Plasma lipids of rats on a control or high-fat diet, before and after a meal (positive ion mode)

Rats were kept on either a low-fat control diet or a high-fat diet, and plasma was collected by cardiac puncture either before or after a single meal. Lipid extracts were analysed by reversed-phase LC-MS in positive ion mode, which mainly captures triglycerides, diglycerides, phosphatidylcholines and cholesteryl esters. Stearoyl-CoA desaturase (SCD) converts saturated fatty acids such as palmitate and stearate into their monounsaturated forms (16:1, 18:1).

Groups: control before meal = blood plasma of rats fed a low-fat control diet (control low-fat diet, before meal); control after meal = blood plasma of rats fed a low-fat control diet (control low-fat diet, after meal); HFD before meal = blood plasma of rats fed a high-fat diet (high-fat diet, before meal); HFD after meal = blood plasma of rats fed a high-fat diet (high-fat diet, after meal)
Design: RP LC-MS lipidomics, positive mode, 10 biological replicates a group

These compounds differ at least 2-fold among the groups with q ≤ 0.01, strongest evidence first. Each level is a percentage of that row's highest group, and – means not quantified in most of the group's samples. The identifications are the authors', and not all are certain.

{"Name": "PC 30:1", "control before meal": 100, "control after meal": 93, "HFD before meal": 7, "HFD after meal": 11}
{"Name": "CE 16:1", "control before meal": 100, "control after meal": 65, "HFD before meal": 8, "HFD after meal": 5}
{"Name": "PC 16:1_22:6", "control before meal": 100, "control after meal": 77, "HFD before meal": 16, "HFD after meal": 11}
{"Name": "PC 38:7", "control before meal": 100, "control after meal": 77, "HFD before meal": 13, "HFD after meal": 8}
{"Name": "PC 16:0_16:1", "control before meal": 100, "control after meal": 94, "HFD before meal": 16, "HFD after meal": 29}
{"Name": "TG 54:1", "control before meal": 7, "control after meal": 25, "HFD before meal": 42, "HFD after meal": 100}
{"Name": "TG 58:12", "control before meal": 100, "control after meal": 26, "HFD before meal": 24, "HFD after meal": 5}
{"Name": "PC 40:7", "control before meal": 100, "control after meal": 93, "HFD before meal": 19, "HFD after meal": 16}
{"Name": "PC 16:1_20:4", "control before meal": 100, "control after meal": 62, "HFD before meal": 18, "HFD after meal": 19}
{"Name": "DG 16:0_18:0", "control before meal": 11, "control after meal": 18, "HFD before meal": 24, "HFD after meal": 100}
{"Name": "LPC 16:1", "control before meal": 100, "control after meal": 73, "HFD before meal": 15, "HFD after meal": 16}
{"Name": "TG 52:0", "control before meal": 7, "control after meal": 25, "HFD before meal": 62, "HFD after meal": 100}
{"Name": "TG 54:8", "control before meal": 100, "control after meal": 60, "HFD before meal": 31, "HFD after meal": 13}
{"Name": "TG 54:9", "control before meal": 100, "control after meal": 55, "HFD before meal": 44, "HFD after meal": 8}
{"Name": "TG 53:1", "control before meal": 8, "control after meal": 34, "HFD before meal": 32, "HFD after meal": 100}
{"Name": "TG 18:2_20:5_20:5", "control before meal": 100, "control after meal": 24, "HFD before meal": 25, "HFD after meal": 7}
{"Name": "TG 40:1", "control before meal": 44, "control after meal": 67, "HFD before meal": 5, "HFD after meal": 100}
{"Name": "TG 52:1", "control before meal": 8, "control after meal": 30, "HFD before meal": 46, "HFD after meal": 100}
{"Name": "PC 14:0_20:4", "control before meal": 100, "control after meal": 79, "HFD before meal": 19, "HFD after meal": 20}
{"Name": "TG 56:10", "control before meal": 100, "control after meal": 45, "HFD before meal": 36, "HFD after meal": 10}
{"Name": "TG 16:0_18:0_18:0", "control before meal": 9, "control after meal": 31, "HFD before meal": 50, "HFD after meal": 100}
{"Name": "DG 36:1", "control before meal": 11, "control after meal": 23, "HFD before meal": 29, "HFD after meal": 100}
{"Name": "CE 20:5", "control before meal": 100, "control after meal": 70, "HFD before meal": 18, "HFD after meal": 16}
{"Name": "TG 16:0_18:5_22:6", "control before meal": 100, "control after meal": 30, "HFD before meal": 33, "HFD after meal": 5}
{"Name": "PC 34:3", "control before meal": 100, "control after meal": 98, "HFD before meal": 25, "HFD after meal": 30}
{"Name": "TG 18:0_19:0_18:1", "control before meal": 12, "control after meal": 39, "HFD before meal": 37, "HFD after meal": 100}
{"Name": "DG 34:0", "control before meal": 21, "control after meal": 27, "HFD before meal": 37, "HFD after meal": 100}
{"Name": "TG 18:1_18:2_18:1;O", "control before meal": 18, "control after meal": 60, "HFD before meal": 22, "HFD after meal": 100}
{"Name": "TG 48:3", "control before meal": 65, "control after meal": 100, "HFD before meal": 14, "HFD after meal": 37}
{"Name": "TG 18:2_20:5_22:6", "control before meal": 100, "control after meal": 33, "HFD before meal": 43, "HFD after meal": 14}
{"Name": "PE 18:0_18:1", "control before meal": 16, "control after meal": 43, "HFD before meal": 38, "HFD after meal": 100}
{"Name": "TG 14:0_18:2_20:5", "control before meal": 100, "control after meal": 63, "HFD before meal": 29, "HFD after meal": 15}
{"Name": "TG 49:3", "control before meal": 64, "control after meal": 100, "HFD before meal": 15, "HFD after meal": 38}
{"Name": "CAR 18:0", "control before meal": 31, "control after meal": 21, "HFD before meal": 100, "HFD after meal": 73}
{"Name": "PC 14:0_18:2", "control before meal": 94, "control after meal": 100, "HFD before meal": 27, "HFD after meal": 33}
{"Name": "TG 16:0_18:2_18:2;O", "control before meal": 19, "control after meal": 43, "HFD before meal": 21, "HFD after meal": 100}
{"Name": "TG 56:2", "control before meal": 17, "control after meal": 67, "HFD before meal": 40, "HFD after meal": 100}
{"Name": "PC 42:7", "control before meal": 98, "control after meal": 100, "HFD before meal": 35, "HFD after meal": 29}
{"Name": "TG 18:2_16:3_18:3", "control before meal": 100, "control after meal": 65, "HFD before meal": 30, "HFD after meal": 13}
{"Name": "TG 50:0", "control before meal": 13, "control after meal": 45, "HFD before meal": 68, "HFD after meal": 100}
{"Name": "TG 16:0_17:0_18:0", "control before meal": 15, "control after meal": 65, "HFD before meal": 62, "HFD after meal": 100}
{"Name": "TG 51:1", "control before meal": 15, "control after meal": 50, "HFD before meal": 36, "HFD after meal": 100}
{"Name": "TG 54:0", "control before meal": 14, "control after meal": 51, "HFD before meal": 74, "HFD after meal": 100}
{"Name": "TG 42:0", "control before meal": 16, "control after meal": 43, "HFD before meal": 26, "HFD after meal": 100}
{"Name": "DG 18:0_18:1", "control before meal": 16, "control after meal": 28, "HFD before meal": 23, "HFD after meal": 100}
{"Name": "TG 55:2", "control before meal": 17, "control after meal": 60, "HFD before meal": 33, "HFD after meal": 100}
{"Name": "TG 16:1_18:2_20:5", "control before meal": 100, "control after meal": 79, "HFD before meal": 35, "HFD after meal": 18}
{"Name": "PE 18:0_18:2", "control before meal": 21, "control after meal": 51, "HFD before meal": 49, "HFD after meal": 100}
{"Name": "TG 48:4", "control before meal": 65, "control after meal": 100, "HFD before meal": 16, "HFD after meal": 41}
{"Name": "TG 18:0_18:0_18:1", "control before meal": 19, "control after meal": 47, "HFD before meal": 57, "HFD after meal": 100}
{"Name": "DG 34:1", "control before meal": 17, "control after meal": 34, "HFD before meal": 24, "HFD after meal": 100}
{"Name": "TG 60:4", "control before meal": 26, "control after meal": 100, "HFD before meal": 17, "HFD after meal": 36}
{"Name": "TG O-18:0_16:0_18:1", "control before meal": 39, "control after meal": 100, "HFD before meal": 33, "HFD after meal": 15}
{"Name": "TG 56:4", "control before meal": 20, "control after meal": 55, "HFD before meal": 84, "HFD after meal": 100}
{"Name": "PC 36:5", "control before meal": 100, "control after meal": 97, "HFD before meal": 36, "HFD after meal": 42}
{"Name": "TG 18:1_18:2_18:2;O", "control before meal": 20, "control after meal": 57, "HFD before meal": 21, "HFD after meal": 100}
{"Name": "TG 50:6", "control before meal": 100, "control after meal": 65, "HFD before meal": 30, "HFD after meal": 21}
{"Name": "TG 50:3", "control before meal": 86, "control after meal": 100, "HFD before meal": 25, "HFD after meal": 54}
{"Name": "TG 48:2", "control before meal": 69, "control after meal": 100, "HFD before meal": 19, "HFD after meal": 56}
{"Name": "TG 53:2", "control before meal": 17, "control after meal": 50, "HFD before meal": 37, "HFD after meal": 100}
{"Name": "TG 46:3", "control before meal": 64, "control after meal": 82, "HFD before meal": 18, "HFD after meal": 100}
{"Name": "TG O-18:1_18:0_18:1", "control before meal": 40, "control after meal": 100, "HFD before meal": 31, "HFD after meal": 16}
{"Name": "TG 54:2", "control before meal": 16, "control after meal": 45, "HFD before meal": 46, "HFD after meal": 100}
{"Name": "TG O-17:0_18:1_18:1", "control before meal": 23, "control after meal": 100, "HFD before meal": 19, "HFD after meal": 9}
{"Name": "TG 56:0", "control before meal": 20, "control after meal": 66, "HFD before meal": 59, "HFD after meal": 100}
{"Name": "TG 64:4", "control before meal": 34, "control after meal": 100, "HFD before meal": 21, "HFD after meal": 45}
{"Name": "TG 50:5", "control before meal": 81, "control after meal": 100, "HFD before meal": 21, "HFD after meal": 36}
{"Name": "TG 8:0_18:1_18:2", "control before meal": 39, "control after meal": 80, "HFD before meal": 18, "HFD after meal": 100}
{"Name": "TG 16:0_22:4_22:5", "control before meal": 27, "control after meal": 32, "HFD before meal": 100, "HFD after meal": 50}
{"Name": "PC O-32:0", "control before meal": 66, "control after meal": 100, "HFD before meal": 15, "HFD after meal": 20}
{"Name": "TG 62:4", "control before meal": 32, "control after meal": 100, "HFD before meal": 20, "HFD after meal": 43}
{"Name": "LPC 20:5", "control before meal": 100, "control after meal": 48, "HFD before meal": 28, "HFD after meal": 40}
{"Name": "TG O-19:1_18:0_18:0", "control before meal": 40, "control after meal": 100, "HFD before meal": 20, "HFD after meal": 11}
{"Name": "TG 19:0_18:1_18:1", "control before meal": 23, "control after meal": 56, "HFD before meal": 45, "HFD after meal": 100}
{"Name": "PC 38:5", "control before meal": 100, "control after meal": 84, "HFD before meal": 45, "HFD after meal": 38}
{"Name": "TG 56:9", "control before meal": 100, "control after meal": 55, "HFD before meal": 61, "HFD after meal": 22}
{"Name": "TG 10:0_18:0_18:2", "control before meal": 36, "control after meal": 74, "HFD before meal": 22, "HFD after meal": 100}
{"Name": "TG 18:0_20:4_22:4", "control before meal": 24, "control after meal": 33, "HFD before meal": 100, "HFD after meal": 64}
{"Name": "TG 18:2_20:4_20:5", "control before meal": 100, "control after meal": 51, "HFD before meal": 83, "HFD after meal": 26}
{"Name": "TG 56:1", "control before meal": 21, "control after meal": 83, "HFD before meal": 45, "HFD after meal": 100}
{"Name": "TG 42:2", "control before meal": 57, "control after meal": 97, "HFD before meal": 23, "HFD after meal": 100}
{"Name": "TG 16:0_18:1_16:3", "control before meal": 71, "control after meal": 100, "HFD before meal": 27, "HFD after meal": 25}
{"Name": "PC O-42:4", "control before meal": 23, "control after meal": 33, "HFD before meal": 80, "HFD after meal": 100}
{"Name": "TG 42:1", "control before meal": 35, "control after meal": 68, "HFD before meal": 19, "HFD after meal": 100}
{"Name": "TG 49:2", "control before meal": 56, "control after meal": 100, "HFD before meal": 23, "HFD after meal": 51}
{"Name": "Cer 42:0;O3", "control before meal": 36, "control after meal": 58, "HFD before meal": 53, "HFD after meal": 100}
{"Name": "TG 18:2_18:3_22:6", "control before meal": 100, "control after meal": 52, "HFD before meal": 81, "HFD after meal": 28}
{"Name": "CE 18:0", "control before meal": 43, "control after meal": 16, "HFD before meal": 100, "HFD after meal": 23}
{"Name": "TG 23:0_18:2_18:2", "control before meal": 28, "control after meal": 100, "HFD before meal": 19, "HFD after meal": 35}
{"Name": "TG 46:2", "control before meal": 59, "control after meal": 100, "HFD before meal": 23, "HFD after meal": 75}
{"Name": "TG 58:3", "control before meal": 28, "control after meal": 100, "HFD before meal": 26, "HFD after meal": 51}
{"Name": "PC 32:3", "control before meal": 94, "control after meal": 100, "HFD before meal": 25, "HFD after meal": 27}
{"Name": "TG 12:0_15:0_18:3", "control before meal": 43, "control after meal": 100, "HFD before meal": 13, "HFD after meal": 72}
{"Name": "PE O-18:1_22:5", "control before meal": 30, "control after meal": 43, "HFD before meal": 83, "HFD after meal": 100}
{"Name": "TG 44:1", "control before meal": 31, "control after meal": 56, "HFD before meal": 23, "HFD after meal": 100}
{"Name": "LPC 20:3/0:0", "control before meal": 100, "control after meal": 61, "HFD before meal": 52, "HFD after meal": 34}
{"Name": "TG 40:0", "control before meal": 28, "control after meal": 54, "HFD before meal": 37, "HFD after meal": 100}
{"Name": "TG 44:2", "control before meal": 38, "control after meal": 74, "HFD before meal": 31, "HFD after meal": 100}
{"Name": "TG 47:3", "control before meal": 61, "control after meal": 100, "HFD before meal": 23, "HFD after meal": 46}
{"Name": "TG 18:1_18:1_24:1", "control before meal": 29, "control after meal": 100, "HFD before meal": 25, "HFD after meal": 54}
{"Name": "TG 62:3", "control before meal": 34, "control after meal": 100, "HFD before meal": 28, "HFD after meal": 57}
{"Name": "PE 36:1", "control before meal": 98, "control after meal": 100, "HFD before meal": 43, "HFD after meal": 64}
{"Name": "PC 31:0", "control before meal": 65, "control after meal": 100, "HFD before meal": 34, "HFD after meal": 58}
{"Name": "TG 47:2", "control before meal": 60, "control after meal": 100, "HFD before meal": 27, "HFD after meal": 47}
{"Name": "TG 25:0_18:1_18:2", "control before meal": 38, "control after meal": 100, "HFD before meal": 26, "HFD after meal": 49}
{"Name": "TG 14:0_14:0_16:0", "control before meal": 23, "control after meal": 39, "HFD before meal": 32, "HFD after meal": 100}
{"Name": "TG 58:0", "control before meal": 29, "control after meal": 89, "HFD before meal": 49, "HFD after meal": 100}
{"Name": "TG 16:0_18:2_18:3;O", "control before meal": 33, "control after meal": 77, "HFD before meal": 30, "HFD after meal": 100}
{"Name": "TG 51:5", "control before meal": 69, "control after meal": 100, "HFD before meal": 28, "HFD after meal": 33}
{"Name": "TG 58:2", "control before meal": 27, "control after meal": 100, "HFD before meal": 35, "HFD after meal": 72}
{"Name": "TG 60:3", "control before meal": 34, "control after meal": 100, "HFD before meal": 28, "HFD after meal": 54}
{"Name": "TG O-17:0_18:0_18:1", "control before meal": 35, "control after meal": 100, "HFD before meal": 34, "HFD after meal": 13}
{"Name": "TG 59:3", "control before meal": 37, "control after meal": 100, "HFD before meal": 28, "HFD after meal": 49}
{"Name": "TG 46:1", "control before meal": 66, "control after meal": 94, "HFD before meal": 27, "HFD after meal": 100}
{"Name": "DG 32:1", "control before meal": 51, "control after meal": 95, "HFD before meal": 24, "HFD after meal": 100}
{"Name": "TG 60:5", "control before meal": 28, "control after meal": 100, "HFD before meal": 82, "HFD after meal": 81}
{"Name": "PC 16:0_14:0", "control before meal": 77, "control after meal": 100, "HFD before meal": 39, "HFD after meal": 69}
{"Name": "TG 16:0_18:2_30:1", "control before meal": 27, "control after meal": 100, "HFD before meal": 23, "HFD after meal": 44}
{"Name": "TG 50:4", "control before meal": 78, "control after meal": 100, "HFD before meal": 29, "HFD after meal": 50}
{"Name": "CAR 18:2", "control before meal": 68, "control after meal": 22, "HFD before meal": 100, "HFD after meal": 49}
{"Name": "TG 52:6", "control before meal": 100, "control after meal": 80, "HFD before meal": 55, "HFD after meal": 29}
{"Name": "TG 21:0_18:1_18:2", "control before meal": 31, "control after meal": 100, "HFD before meal": 31, "HFD after meal": 70}
{"Name": "CAR 18:1", "control before meal": 73, "control after meal": 24, "HFD before meal": 100, "HFD after meal": 65}
{"Name": "PC 18:0_22:4", "control before meal": 39, "control after meal": 40, "HFD before meal": 100, "HFD after meal": 69}
{"Name": "TG O-52:2", "control before meal": 31, "control after meal": 100, "HFD before meal": 33, "HFD after meal": 29}
{"Name": "TG 55:1", "control before meal": 30, "control after meal": 84, "HFD before meal": 45, "HFD after meal": 100}
{"Name": "TG 54:7", "control before meal": 64, "control after meal": 100, "HFD before meal": 28, "HFD after meal": 34}
{"Name": "TG 18:1_20:3_22:6", "control before meal": 42, "control after meal": 29, "HFD before meal": 100, "HFD after meal": 45}
{"Name": "TG 20:4_20:4_20:4", "control before meal": 76, "control after meal": 44, "HFD before meal": 100, "HFD after meal": 31}
{"Name": "TG 60:2", "control before meal": 31, "control after meal": 100, "HFD before meal": 34, "HFD after meal": 75}
{"Name": "LPC 14:0", "control before meal": 100, "control after meal": 97, "HFD before meal": 44, "HFD after meal": 47}
{"Name": "TG 18:0_18:1_20:0", "control before meal": 34, "control after meal": 58, "HFD before meal": 60, "HFD after meal": 100}
{"Name": "TG 58:5", "control before meal": 34, "control after meal": 57, "HFD before meal": 100, "HFD after meal": 87}
{"Name": "TG 62:14", "control before meal": 90, "control after meal": 50, "HFD before meal": 100, "HFD after meal": 28}
{"Name": "LacCer 18:1;O2/16:0", "control before meal": 100, "control after meal": 95, "HFD before meal": 50, "HFD after meal": 38}
{"Name": "TG 48:1", "control before meal": 82, "control after meal": 99, "HFD before meal": 37, "HFD after meal": 100}
{"Name": "TG 64:2", "control before meal": 31, "control after meal": 100, "HFD before meal": 31, "HFD after meal": 56}
{"Name": "PE O-18:1_20:3", "control before meal": 38, "control after meal": 47, "HFD before meal": 81, "HFD after meal": 100}
{"Name": "TG 18:0_18:1_26:1", "control before meal": 34, "control after meal": 100, "HFD before meal": 33, "HFD after meal": 73}
{"Name": "TG 18:0_18:2_25:0", "control before meal": 34, "control after meal": 100, "HFD before meal": 29, "HFD after meal": 51}
{"Name": "PC O-20:0_18:2", "control before meal": 33, "control after meal": 48, "HFD before meal": 76, "HFD after meal": 100}
{"Name": "DG 18:1_22:4", "control before meal": 26, "control after meal": 60, "HFD before meal": 96, "HFD after meal": 100}
{"Name": "PC O-40:4", "control before meal": 39, "control after meal": 55, "HFD before meal": 84, "HFD after meal": 100}
{"Name": "TG O-22:0_18:1_20:1", "control before meal": 44, "control after meal": 100, "HFD before meal": 28, "HFD after meal": 28}
{"Name": "TG 58:10", "control before meal": 57, "control after meal": 40, "HFD before meal": 100, "HFD after meal": 37}
{"Name": "DG 16:0_18:2", "control before meal": 32, "control after meal": 61, "HFD before meal": 37, "HFD after meal": 100}
{"Name": "TG 18:2_22:5_22:6", "control before meal": 70, "control after meal": 33, "HFD before meal": 100, "HFD after meal": 35}
{"Name": "TG 58:1", "control before meal": 30, "control after meal": 100, "HFD before meal": 43, "HFD after meal": 82}
{"Name": "TG 55:3", "control before meal": 30, "control after meal": 60, "HFD before meal": 41, "HFD after meal": 100}
{"Name": "TG 53:0", "control before meal": 30, "control after meal": 74, "HFD before meal": 77, "HFD after meal": 100}
{"Name": "PC P-40:3 or PC O-40:4", "control before meal": 44, "control after meal": 50, "HFD before meal": 100, "HFD after meal": 94}
{"Name": "TG 53:3", "control before meal": 31, "control after meal": 63, "HFD before meal": 48, "HFD after meal": 100}
{"Name": "DG 40:5", "control before meal": 25, "control after meal": 57, "HFD before meal": 90, "HFD after meal": 100}
{"Name": "LPC 18:1", "control before meal": 100, "control after meal": 78, "HFD before meal": 51, "HFD after meal": 46}
{"Name": "PE 18:0_20:4", "control before meal": 45, "control after meal": 74, "HFD before meal": 93, "HFD after meal": 100}
{"Name": "TG 16:1_18:2_22:4", "control before meal": 79, "control after meal": 100, "HFD before meal": 38, "HFD after meal": 45}
{"Name": "LPC 17:1", "control before meal": 100, "control after meal": 80, "HFD before meal": 43, "HFD after meal": 49}
{"Name": "SM 35:1;O2", "control before meal": 42, "control after meal": 49, "HFD before meal": 100, "HFD after meal": 88}
{"Name": "TG 57:2", "control before meal": 38, "control after meal": 100, "HFD before meal": 41, "HFD after meal": 76}
{"Name": "TG 18:2_18:2_18:2;O", "control before meal": 40, "control after meal": 100, "HFD before meal": 45, "HFD after meal": 93}
{"Name": "TG 18:1_20:4_22:6", "control before meal": 93, "control after meal": 40, "HFD before meal": 100, "HFD after meal": 36}
{"Name": "TG 16:0_18:1_26:0", "control before meal": 33, "control after meal": 100, "HFD before meal": 42, "HFD after meal": 81}
{"Name": "TG 62:2", "control before meal": 34, "control after meal": 100, "HFD before meal": 32, "HFD after meal": 83}
{"Name": "TG 49:0", "control before meal": 32, "control after meal": 95, "HFD before meal": 62, "HFD after meal": 100}
{"Name": "TG 16:0_20:4_22:6", "control before meal": 56, "control after meal": 46, "HFD before meal": 100, "HFD after meal": 25}
{"Name": "DG 34:2", "control before meal": 35, "control after meal": 61, "HFD before meal": 40, "HFD after meal": 100}
{"Name": "TG 62:1", "control before meal": 34, "control after meal": 100, "HFD before meal": 40, "HFD after meal": 78}
{"Name": "TG 15:0_18:2_22:6", "control before meal": 100, "control after meal": 92, "HFD before meal": 76, "HFD after meal": 32}
{"Name": "ST 29:1;O", "control before meal": 100, "control after meal": 81, "HFD before meal": 42, "HFD after meal": 38}
{"Name": "TG 60:1", "control before meal": 35, "control after meal": 100, "HFD before meal": 44, "HFD after meal": 82}
{"Name": "SE 29:1/20:4", "control before meal": 100, "control after meal": 80, "HFD before meal": 48, "HFD after meal": 37}
{"Name": "TG 56:3", "control before meal": 33, "control after meal": 79, "HFD before meal": 51, "HFD after meal": 100}
{"Name": "TG 59:2", "control before meal": 43, "control after meal": 100, "HFD before meal": 39, "HFD after meal": 73}
{"Name": "PE P-40:4 or PE O-40:5", "control before meal": 44, "control after meal": 46, "HFD before meal": 94, "HFD after meal": 100}
{"Name": "TG O-18:0_18:1_18:1", "control before meal": 43, "control after meal": 100, "HFD before meal": 47, "HFD after meal": 36}
{"Name": "TG 47:1", "control before meal": 65, "control after meal": 100, "HFD before meal": 36, "HFD after meal": 70}
{"Name": "TG 16:0_18:1_18:2;O2", "control before meal": 22, "control after meal": 29, "HFD before meal": 26, "HFD after meal": 100}
{"Name": "Cer 42:2;O2", "control before meal": 100, "control after meal": 91, "HFD before meal": 43, "HFD after meal": 47}
{"Name": "TG 60:6", "control before meal": 32, "control after meal": 70, "HFD before meal": 81, "HFD after meal": 100}
{"Name": "TG 18:1_20:1_20:2", "control before meal": 41, "control after meal": 100, "HFD before meal": 70, "HFD after meal": 85}
{"Name": "PI 40:6", "control before meal": 93, "control after meal": 100, "HFD before meal": 41, "HFD after meal": 39}
{"Name": "TG 56:5", "control before meal": 36, "control after meal": 84, "HFD before meal": 100, "HFD after meal": 99}
{"Name": "TG 16:1_18:1_18:2", "control before meal": 96, "control after meal": 100, "HFD before meal": 42, "HFD after meal": 62}
{"Name": "ST 28:1;O", "control before meal": 100, "control after meal": 89, "HFD before meal": 53, "HFD after meal": 41}
{"Name": "TG 49:1", "control before meal": 44, "control after meal": 100, "HFD before meal": 37, "HFD after meal": 84}
{"Name": "CAR 16:0", "control before meal": 97, "control after meal": 34, "HFD before meal": 100, "HFD after meal": 56}
{"Name": "PC 17:1_20:4", "control before meal": 20, "control after meal": 78, "HFD before meal": 100, "HFD after meal": 43}
{"Name": "TG 18:1_22:5_22:6", "control before meal": 69, "control after meal": 36, "HFD before meal": 100, "HFD after meal": 44}
{"Name": "TG 18:1_22:6_22:6", "control before meal": 88, "control after meal": 50, "HFD before meal": 100, "HFD after meal": 37}
{"Name": "TG 16:0_22:6_22:6", "control before meal": 81, "control after meal": 70, "HFD before meal": 100, "HFD after meal": 29}
{"Name": "TG 51:2", "control before meal": 45, "control after meal": 100, "HFD before meal": 39, "HFD after meal": 91}
{"Name": "TG O-18:0_16:0_18:0", "control before meal": 53, "control after meal": 100, "HFD before meal": 55, "HFD after meal": 37}
{"Name": "TG 57:1", "control before meal": 38, "control after meal": 92, "HFD before meal": 49, "HFD after meal": 100}
{"Name": "TG 16:0_25:0_18:1", "control before meal": 36, "control after meal": 100, "HFD before meal": 45, "HFD after meal": 66}
{"Name": "TG 60:11", "control before meal": 71, "control after meal": 56, "HFD before meal": 100, "HFD after meal": 41}
{"Name": "DG 36:2", "control before meal": 38, "control after meal": 66, "HFD before meal": 44, "HFD after meal": 100}
{"Name": "TG O-16:0_18:0_18:1", "control before meal": 44, "control after meal": 100, "HFD before meal": 50, "HFD after meal": 41}
{"Name": "TG 18:2_20:4_20:4", "control before meal": 100, "control after meal": 50, "HFD before meal": 88, "HFD after meal": 33}
{"Name": "TG 8:0_10:0_18:2", "control before meal": 28, "control after meal": 27, "HFD before meal": 47, "HFD after meal": 100}
{"Name": "TG O-22:0_18:0_18:1", "control before meal": 57, "control after meal": 100, "HFD before meal": 52, "HFD after meal": 42}
{"Name": "TG 16:0_18:0_22:0", "control before meal": 34, "control after meal": 100, "HFD before meal": 65, "HFD after meal": 80}
{"Name": "TG 18:1_18:2_22:6", "control before meal": 93, "control after meal": 50, "HFD before meal": 100, "HFD after meal": 46}
{"Name": "PC 42:6", "control before meal": 100, "control after meal": 85, "HFD before meal": 72, "HFD after meal": 46}
{"Name": "TG 43:2;O", "control before meal": 43, "control after meal": 60, "HFD before meal": 43, "HFD after meal": 100}
{"Name": "SM 44:1;O2", "control before meal": 53, "control after meal": 48, "HFD before meal": 100, "HFD after meal": 83}
{"Name": "DG 38:6", "control before meal": 45, "control after meal": 43, "HFD before meal": 100, "HFD after meal": 53}
{"Name": "TG 46:0", "control before meal": 42, "control after meal": 50, "HFD before meal": 48, "HFD after meal": 100}
{"Name": "CE 18:3", "control before meal": 100, "control after meal": 86, "HFD before meal": 56, "HFD after meal": 50}
{"Name": "LPC 22:4", "control before meal": 59, "control after meal": 47, "HFD before meal": 100, "HFD after meal": 57}
{"Name": "CE 20:3", "control before meal": 100, "control after meal": 70, "HFD before meal": 50, "HFD after meal": 48}

Species carrying a 16:1 chain (PC 16:0_16:1, CE 16:1, LPC 16:1) and omega-3-rich species (PC 16:1_22:6, TG 58:12, TG 18:2_20:5_20:5) are highest in control plasma and much lower with high-fat feeding. Fully saturated or monounsaturated triglycerides (TG 52:0, TG 16:0_18:0_18:0, TG 54:1) and DG 16:0_18:0 peak in high-fat-fed rats after the meal. The fatty acid make-up of each diet likely shapes these patterns directly.